**Proteome of parental and BRAF-inhibitor-adapted human K029A melanoma cells treated with pitavastatin with or without GGPP (rows 1–102 of 2451)**

K029A is a human melanoma cell line with BRAF-driven growth. The resistant cells were made by growing K029A for a long time in the BRAF inhibitor PLX4032 (vemurafenib); they were released from the drug a week before the experiment. Parental and resistant cells were treated for 24 h with vehicle or with pitavastatin, a statin that blocks HMG-CoA reductase and so starves cells of mevalonate-derived isoprenoids such as geranylgeranyl pyrophosphate (GGPP). One resistant group also received GGPP to restore protein geranylgeranylation, including that of RAB GTPases.

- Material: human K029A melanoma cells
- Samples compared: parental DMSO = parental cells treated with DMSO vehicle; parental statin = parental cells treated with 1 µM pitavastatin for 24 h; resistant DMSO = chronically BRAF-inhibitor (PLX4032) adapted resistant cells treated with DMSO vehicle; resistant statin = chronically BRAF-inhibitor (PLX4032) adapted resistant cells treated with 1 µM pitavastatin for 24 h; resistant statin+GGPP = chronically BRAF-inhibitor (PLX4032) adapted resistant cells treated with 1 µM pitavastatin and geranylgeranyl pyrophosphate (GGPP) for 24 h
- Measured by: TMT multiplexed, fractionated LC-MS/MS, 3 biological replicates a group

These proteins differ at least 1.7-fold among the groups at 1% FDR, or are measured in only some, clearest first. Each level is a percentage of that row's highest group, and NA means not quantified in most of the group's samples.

- Variable charge X-linked protein 3B (VCX3B) [Q9H321] [parental DMSO = 2, parental statin = 2, resistant DMSO = 87, resistant statin = 100, resistant statin+GGPP = 78]
- HLA class II histocompatibility antigen gamma chain (CD74) [P04233] [parental DMSO = 3, parental statin = 3, resistant DMSO = 51, resistant statin = 100, resistant statin+GGPP = 44]
- Ly6/PLAUR domain-containing protein 3 (LYPD3) [O95274] [parental DMSO = 2, parental statin = 2, resistant DMSO = 26, resistant statin = 100, resistant statin+GGPP = 25]
- Integrin beta-4 (ITGB4) [P16144] [parental DMSO = 3, parental statin = 3, resistant DMSO = 56, resistant statin = 100, resistant statin+GGPP = 56]
- 5,6-dihydroxyindole-2-carboxylic acid oxidase (TYRP1) [P17643] [parental DMSO = 100, parental statin = 94, resistant DMSO = 2, resistant statin = 2, resistant statin+GGPP = 2]
- Dual specificity calcium/calmodulin-dependent 3',5'-cyclic nucleotide phosphodiesterase 1C (PDE1C) [Q14123] [parental DMSO = 3, parental statin = 4, resistant DMSO = 94, resistant statin = 61, resistant statin+GGPP = 100]
- High mobility group protein HMGI-C (HMGA2) [F5H2A4] [parental DMSO = 4, parental statin = 3, resistant DMSO = 97, resistant statin = 100, resistant statin+GGPP = 89]
- Cytoglobin (CYGB) [K7EMC7] [parental DMSO = 100, parental statin = 87, resistant DMSO = 3, resistant statin = 4, resistant statin+GGPP = 3]
- Vesicle-associated membrane protein 5 (VAMP5) [O95183] [parental DMSO = 3, parental statin = 3, resistant DMSO = 94, resistant statin = 100, resistant statin+GGPP = 84]
- Integrin beta-8 (ITGB8) [P26012] [parental DMSO = 3, parental statin = 4, resistant DMSO = 61, resistant statin = 100, resistant statin+GGPP = 50]
- Retinoic acid-induced protein 3 (GPRC5A) [Q8NFJ5] [parental DMSO = 2, parental statin = 3, resistant DMSO = 90, resistant statin = 100, resistant statin+GGPP = 95]
- Fascin (FSCN1) [Q16658] [parental DMSO = 5, parental statin = 4, resistant DMSO = 86, resistant statin = 100, resistant statin+GGPP = 92]
- Neuronal membrane glycoprotein M6-b (GPM6B) [Q13491] [parental DMSO = 83, parental statin = 100, resistant DMSO = 1, resistant statin = 3, resistant statin+GGPP = 3]
- GMP reductase 1 (GMPR) [P36959] [parental DMSO = 100, parental statin = 93, resistant DMSO = 2, resistant statin = 3, resistant statin+GGPP = 2]
- Protein-glutamine gamma-glutamyltransferase 2 (TGM2) [P21980] [parental DMSO = 4, parental statin = 4, resistant DMSO = 100, resistant statin = 75, resistant statin+GGPP = 98]
- Interferon regulatory factor 4 (IRF4) [Q15306] [parental DMSO = 100, parental statin = 97, resistant DMSO = 3, resistant statin = 4, resistant statin+GGPP = 3]
- Melanoma antigen recognized by T-cells 1 (MLANA) [Q16655] [parental DMSO = 92, parental statin = 100, resistant DMSO = 1, resistant statin = 2, resistant statin+GGPP = 2]
- Neuropilin-1 (NRP1) [O14786] [parental DMSO = 4, parental statin = 4, resistant DMSO = 62, resistant statin = 100, resistant statin+GGPP = 61]
- Sushi domain-containing protein 2 (SUSD2) [Q9UGT4] [parental DMSO = 5, parental statin = 4, resistant DMSO = 79, resistant statin = 100, resistant statin+GGPP = 83]
- HLA class II histocompatibility antigen, DRB1 beta chain (HLA-DRB1) [P01911] [parental DMSO = 2, parental statin = 2, resistant DMSO = 87, resistant statin = 100, resistant statin+GGPP = 82]
- Protein SSX2 (SSX2) [Q16385] [parental DMSO = 2, parental statin = 3, resistant DMSO = 100, resistant statin = 71, resistant statin+GGPP = 90]
- Mast/stem cell growth factor receptor Kit (KIT) [P10721] [parental DMSO = 84, parental statin = 100, resistant DMSO = 3, resistant statin = 5, resistant statin+GGPP = 4]
- Annexin A1 (ANXA1) [P04083] [parental DMSO = 5, parental statin = 5, resistant DMSO = 100, resistant statin = 94, resistant statin+GGPP = 89]
- Zinc finger protein 114 (ZNF114) [Q8NC26] [parental DMSO = 98, parental statin = 100, resistant DMSO = 2, resistant statin = 2, resistant statin+GGPP = 2]
- Amyloid-beta precursor protein (APP) [P05067] [parental DMSO = 3, parental statin = 4, resistant DMSO = 34, resistant statin = 100, resistant statin+GGPP = 34]
- Sperm protein associated with the nucleus on the X chromosome B1 (SPANXB1) [Q9NS25] [parental DMSO = 3, parental statin = 3, resistant DMSO = 92, resistant statin = 100, resistant statin+GGPP = 91]
- Transcriptional coactivator YAP1 (YAP1) [P46937] [parental DMSO = 3, parental statin = 3, resistant DMSO = 94, resistant statin = 53, resistant statin+GGPP = 100]
- Runt-related transcription factor 1 (RUNX1) [Q01196] [parental DMSO = 3, parental statin = 4, resistant DMSO = 100, resistant statin = 75, resistant statin+GGPP = 94]
- Unconventional myosin-Id (MYO1D) [O94832] [parental DMSO = 95, parental statin = 100, resistant DMSO = 5, resistant statin = 6, resistant statin+GGPP = 5]
- Coiled-coil domain-containing protein 9B (CCDC9B) [Q6ZUT6] [parental DMSO = 3, parental statin = 3, resistant DMSO = 100, resistant statin = 80, resistant statin+GGPP = 92]
- Fructosamine-3-kinase (FN3K) [Q9H479] [parental DMSO = 100, parental statin = 89, resistant DMSO = 2, resistant statin = 4, resistant statin+GGPP = 3]
- Sulfate transporter (SLC26A2) [P50443] [parental DMSO = 3, parental statin = 2, resistant DMSO = 43, resistant statin = 100, resistant statin+GGPP = 45]
- Engulfment and cell motility protein 1 (ELMO1) [Q92556] [parental DMSO = 4, parental statin = 4, resistant DMSO = 97, resistant statin = 100, resistant statin+GGPP = 97]
- LIM and cysteine-rich domains protein 1 (LMCD1) [Q9NZU5] [parental DMSO = 5, parental statin = 4, resistant DMSO = 100, resistant statin = 93, resistant statin+GGPP = 86]
- Cell surface glycoprotein MUC18 (MCAM) [P43121] [parental DMSO = 6, parental statin = 6, resistant DMSO = 88, resistant statin = 100, resistant statin+GGPP = 82]
- Melanocyte protein PMEL (PMEL) [P40967] [parental DMSO = 96, parental statin = 100, resistant DMSO = 3, resistant statin = 5, resistant statin+GGPP = 4]
- Tubulin beta-4A chain (TUBB4A) [P04350] [parental DMSO = 100, parental statin = 97, resistant DMSO = 1, resistant statin = 4, resistant statin+GGPP = 3]
- HLA class II histocompatibility antigen, DQ alpha 1 chain (HLA-DQA1) [P01909] [parental DMSO = 3, parental statin = 3, resistant DMSO = 83, resistant statin = 100, resistant statin+GGPP = 89]
- Integrin beta-3 (ITGB3) [P05106] [parental DMSO = 5, parental statin = 5, resistant DMSO = 59, resistant statin = 100, resistant statin+GGPP = 45]
- Cadherin-13 (CDH13) [P55290] [parental DMSO = 4, parental statin = 4, resistant DMSO = 65, resistant statin = 100, resistant statin+GGPP = 77]
- Nestin (NES) [P48681] [parental DMSO = 6, parental statin = 6, resistant DMSO = 100, resistant statin = 85, resistant statin+GGPP = 85]
- Tenascin (TNC) [P24821] [parental DMSO = 3, parental statin = 3, resistant DMSO = 15, resistant statin = 100, resistant statin+GGPP = 15]
- Galactose mutarotase (GALM) [Q96C23] [parental DMSO = 100, parental statin = 97, resistant DMSO = <1, resistant statin = 1, resistant statin+GGPP = 1]
- Cell migration-inducing and hyaluronan-binding protein (CEMIP) [Q8WUJ3] [parental DMSO = 5, parental statin = 6, resistant DMSO = 33, resistant statin = 100, resistant statin+GGPP = 33]
- Transmembrane protein 163 (TMEM163) [Q8TC26] [parental DMSO = 97, parental statin = 100, resistant DMSO = 2, resistant statin = 1, resistant statin+GGPP = 2]
- Tissue-type plasminogen activator (PLAT) [P00750] [parental DMSO = 5, parental statin = 4, resistant DMSO = 26, resistant statin = 100, resistant statin+GGPP = 17]
- Protocadherin-1 (PCDH1) [Q08174] [parental DMSO = 5, parental statin = 4, resistant DMSO = 46, resistant statin = 100, resistant statin+GGPP = 40]
- Fos-related antigen 1 (FOSL1) [P15407] [parental DMSO = 5, parental statin = 5, resistant DMSO = 100, resistant statin = 70, resistant statin+GGPP = 81]
- Serpin H1 (SERPINH1) [P50454] [parental DMSO = 6, parental statin = 7, resistant DMSO = 82, resistant statin = 100, resistant statin+GGPP = 89]
- Sorbin and SH3 domain-containing protein 2 (SORBS2) [O94875] [parental DMSO = 6, parental statin = 6, resistant DMSO = 94, resistant statin = 100, resistant statin+GGPP = 91]
- ERBB receptor feedback inhibitor 1 (ERRFI1) [Q9UJM3] [parental DMSO = 7, parental statin = 6, resistant DMSO = 94, resistant statin = 100, resistant statin+GGPP = 77]
- Uncharacterized protein C11orf96 (C11orf96) [Q7Z7L8] [parental DMSO = 100, parental statin = 80, resistant DMSO = 3, resistant statin = 7, resistant statin+GGPP = 3]
- Band 4.1-like protein 3 (EPB41L3) [Q9Y2J2] [parental DMSO = 97, parental statin = 100, resistant DMSO = 3, resistant statin = 4, resistant statin+GGPP = 4]
- Glycogenin-2 (GYG2) [O15488] [parental DMSO = 100, parental statin = 92, resistant DMSO = 1, resistant statin = 4, resistant statin+GGPP = 3]
- Retinaldehyde dehydrogenase 3 (ALDH1A3) [P47895] [parental DMSO = 7, parental statin = 7, resistant DMSO = 94, resistant statin = 87, resistant statin+GGPP = 100]
- Actin filament-associated protein 1 (AFAP1) [Q8N556] [parental DMSO = 7, parental statin = 7, resistant DMSO = 100, resistant statin = 100, resistant statin+GGPP = 96]
- Neuronal vesicle trafficking-associated protein 1 (NSG1) [P42857] [parental DMSO = 76, parental statin = 100, resistant DMSO = 2, resistant statin = 3, resistant statin+GGPP = 3]
- Neuron navigator 2 (NAV2) [A0A0A0MTE8] [parental DMSO = 99, parental statin = 100, resistant DMSO = 4, resistant statin = 6, resistant statin+GGPP = 5]
- Acid ceramidase (ASAH1) [Q13510] [parental DMSO = 100, parental statin = 75, resistant DMSO = 6, resistant statin = 6, resistant statin+GGPP = 6]
- Podocalyxin (PODXL) [O00592] [parental DMSO = 6, parental statin = 7, resistant DMSO = 100, resistant statin = 95, resistant statin+GGPP = 96]
- Neurosecretory protein VGF (VGF) [O15240] [parental DMSO = 5, parental statin = 5, resistant DMSO = 23, resistant statin = 100, resistant statin+GGPP = 23]
- Cysteine-rich motor neuron 1 protein (CRIM1) [Q9NZV1] [parental DMSO = 5, parental statin = 5, resistant DMSO = 94, resistant statin = 100, resistant statin+GGPP = 98]
- Myoferlin (MYOF) [Q9NZM1] [parental DMSO = 7, parental statin = 8, resistant DMSO = 90, resistant statin = 96, resistant statin+GGPP = 100]
- Monocarboxylate transporter 7 (SLC16A6) [O15403] [parental DMSO = 79, parental statin = 100, resistant DMSO = 3, resistant statin = 4, resistant statin+GGPP = 4]
- Inhibin beta A chain (INHBA) [P08476] [parental DMSO = 3, parental statin = 3, resistant DMSO = 13, resistant statin = 100, resistant statin+GGPP = 10]
- Aminopeptidase N (ANPEP) [P15144] [parental DMSO = 7, parental statin = 8, resistant DMSO = 75, resistant statin = 100, resistant statin+GGPP = 78]
- Discoidin, CUB and LCCL domain-containing protein 2 (DCBLD2) [Q96PD2] [parental DMSO = 7, parental statin = 8, resistant DMSO = 76, resistant statin = 100, resistant statin+GGPP = 74]
- Zinc finger protein 703 (ZNF703) [Q9H7S9] [parental DMSO = 100, parental statin = 91, resistant DMSO = 6, resistant statin = 4, resistant statin+GGPP = 6]
- Thrombospondin-1 (THBS1) [P07996] [parental DMSO = 5, parental statin = 7, resistant DMSO = 75, resistant statin = 100, resistant statin+GGPP = 85]
- Nicotinamide N-methyltransferase (NNMT) [P40261] [parental DMSO = 8, parental statin = 8, resistant DMSO = 100, resistant statin = 75, resistant statin+GGPP = 94]
- Tubulin polymerization-promoting protein (TPPP) [O94811] [parental DMSO = 100, parental statin = 96, resistant DMSO = 3, resistant statin = 6, resistant statin+GGPP = 6]
- Follistatin (FST) [P19883] [parental DMSO = 3, parental statin = 3, resistant DMSO = 45, resistant statin = 100, resistant statin+GGPP = 44]
- Perilipin-2 (PLIN2) [Q99541] [parental DMSO = 8, parental statin = 8, resistant DMSO = 93, resistant statin = 75, resistant statin+GGPP = 100]
- Semaphorin-3B (SEMA3B) [A0A0C4DGV8] [parental DMSO = 4, parental statin = 4, resistant DMSO = 33, resistant statin = 100, resistant statin+GGPP = 34]
- Epidermal growth factor receptor kinase substrate 8-like protein 2 (EPS8L2) [A0A3B3ISQ4] [parental DMSO = 6, parental statin = 6, resistant DMSO = 96, resistant statin = 100, resistant statin+GGPP = 87]
- Chondroitin sulfate proteoglycan 4 (CSPG4) [Q6UVK1] [parental DMSO = 8, parental statin = 8, resistant DMSO = 49, resistant statin = 100, resistant statin+GGPP = 60]
- Laminin subunit alpha-4 (LAMA4) [Q16363] [parental DMSO = 7, parental statin = 7, resistant DMSO = 36, resistant statin = 100, resistant statin+GGPP = 36]
- Melanoma-associated antigen 4 (MAGEA4) [P43358] [parental DMSO = 4, parental statin = 4, resistant DMSO = 99, resistant statin = 100, resistant statin+GGPP = 97]
- Tyrosine-protein kinase receptor UFO (AXL) [P30530] [parental DMSO = 6, parental statin = 7, resistant DMSO = 91, resistant statin = 79, resistant statin+GGPP = 100]
- L-dopachrome tautomerase (DCT) [P40126] [parental DMSO = 100, parental statin = 100, resistant DMSO = 4, resistant statin = 5, resistant statin+GGPP = 4]
- Melanophilin (MLPH) [Q9BV36] [parental DMSO = 99, parental statin = 100, resistant DMSO = 6, resistant statin = 5, resistant statin+GGPP = 6]
- Caspase-1 (CASP1) [P29466] [parental DMSO = 95, parental statin = 100, resistant DMSO = 7, resistant statin = 5, resistant statin+GGPP = 4]
- 5'-nucleotidase (NT5E) [P21589] [parental DMSO = 6, parental statin = 8, resistant DMSO = 85, resistant statin = 100, resistant statin+GGPP = 80]
- Growth/differentiation factor 15 (GDF15) [Q99988] [parental DMSO = 100, parental statin = 88, resistant DMSO = 4, resistant statin = 9, resistant statin+GGPP = 6]
- Semaphorin-3A (SEMA3A) [Q14563] [parental DMSO = 5, parental statin = 6, resistant DMSO = 59, resistant statin = 100, resistant statin+GGPP = 74]
- Latent-transforming growth factor beta-binding protein 3 (LTBP3) [Q9NS15] [parental DMSO = 7, parental statin = 7, resistant DMSO = 54, resistant statin = 100, resistant statin+GGPP = 44]
- [F-actin]-monooxygenase MICAL2 (MICAL2) [O94851] [parental DMSO = 92, parental statin = 100, resistant DMSO = 6, resistant statin = 7, resistant statin+GGPP = 7]
- HLA class II histocompatibility antigen, DP alpha 1 chain (HLA-DPA1) [P20036] [parental DMSO = 5, parental statin = 5, resistant DMSO = 78, resistant statin = 100, resistant statin+GGPP = 87]
- Plexin-C1 (PLXNC1) [O60486] [parental DMSO = 95, parental statin = 100, resistant DMSO = 6, resistant statin = 6, resistant statin+GGPP = 6]
- Insulin-like growth factor-binding protein 3 (IGFBP3) [P17936] [parental DMSO = 2, parental statin = 3, resistant DMSO = 10, resistant statin = 100, resistant statin+GGPP = 7]
- Endoplasmic reticulum aminopeptidase 2 (ERAP2) [Q6P179] [parental DMSO = 96, parental statin = 100, resistant DMSO = 7, resistant statin = 8, resistant statin+GGPP = 8]
- Membrane-associated transporter protein (SLC45A2) [Q9UMX9] [parental DMSO = 100, parental statin = 90, resistant DMSO = 2, resistant statin = 2, resistant statin+GGPP = 2]
- Sperm protein associated with the nucleus on the X chromosome A (SPANXA1) [Q9NS26] [parental DMSO = 5, parental statin = 6, resistant DMSO = 90, resistant statin = 100, resistant statin+GGPP = 91]
- Integrin alpha-3 (ITGA3) [P26006] [parental DMSO = 8, parental statin = 9, resistant DMSO = 92, resistant statin = 100, resistant statin+GGPP = 99]
- Dual serine/threonine and tyrosine protein kinase (DSTYK) [Q6XUX3] [parental DMSO = 99, parental statin = 100, resistant DMSO = 9, resistant statin = 11, resistant statin+GGPP = 10]
- Galectin-3 (LGALS3) [P17931] [parental DMSO = 100, parental statin = 87, resistant DMSO = 7, resistant statin = 8, resistant statin+GGPP = 7]
- Short-chain specific acyl-CoA dehydrogenase, mitochondrial (ACADS) [P16219] [parental DMSO = 97, parental statin = 100, resistant DMSO = 8, resistant statin = 12, resistant statin+GGPP = 9]
- Glia-derived nexin (SERPINE2) [P07093] [parental DMSO = 8, parental statin = 9, resistant DMSO = 31, resistant statin = 100, resistant statin+GGPP = 30]
- Retrotransposon-like protein 1 (RTL1) [A6NKG5] [parental DMSO = 6, parental statin = 6, resistant DMSO = 100, resistant statin = 77, resistant statin+GGPP = 78]
- Sulfide:quinone oxidoreductase, mitochondrial (SQOR) [Q9Y6N5] [parental DMSO = 91, parental statin = 100, resistant DMSO = 6, resistant statin = 7, resistant statin+GGPP = 7]
- Lipopolysaccharide-responsive and beige-like anchor protein (LRBA) [P50851] [parental DMSO = 98, parental statin = 100, resistant DMSO = 6, resistant statin = 8, resistant statin+GGPP = 7]
- Thyroid receptor-interacting protein 6 (TRIP6) [Q15654] [parental DMSO = 9, parental statin = 9, resistant DMSO = 100, resistant statin = 80, resistant statin+GGPP = 100]

Melanocytic differentiation proteins such as TYRP1, MLANA, KIT, GPM6B and IRF4 are high in parental cells and nearly lost in the resistant line, which instead gains integrins ITGB4 and ITGB8, NRP1, TGM2 and HLA class II proteins, a pattern typical of dedifferentiated, drug-adapted melanoma. A set including CD74, LYPD3, APP and ITGB8 rises further when resistant cells get pitavastatin and falls back with added GGPP. The resistant line arose through prolonged drug exposure and selection, so differences from the parental cells reflect that whole adaptation and not one gene.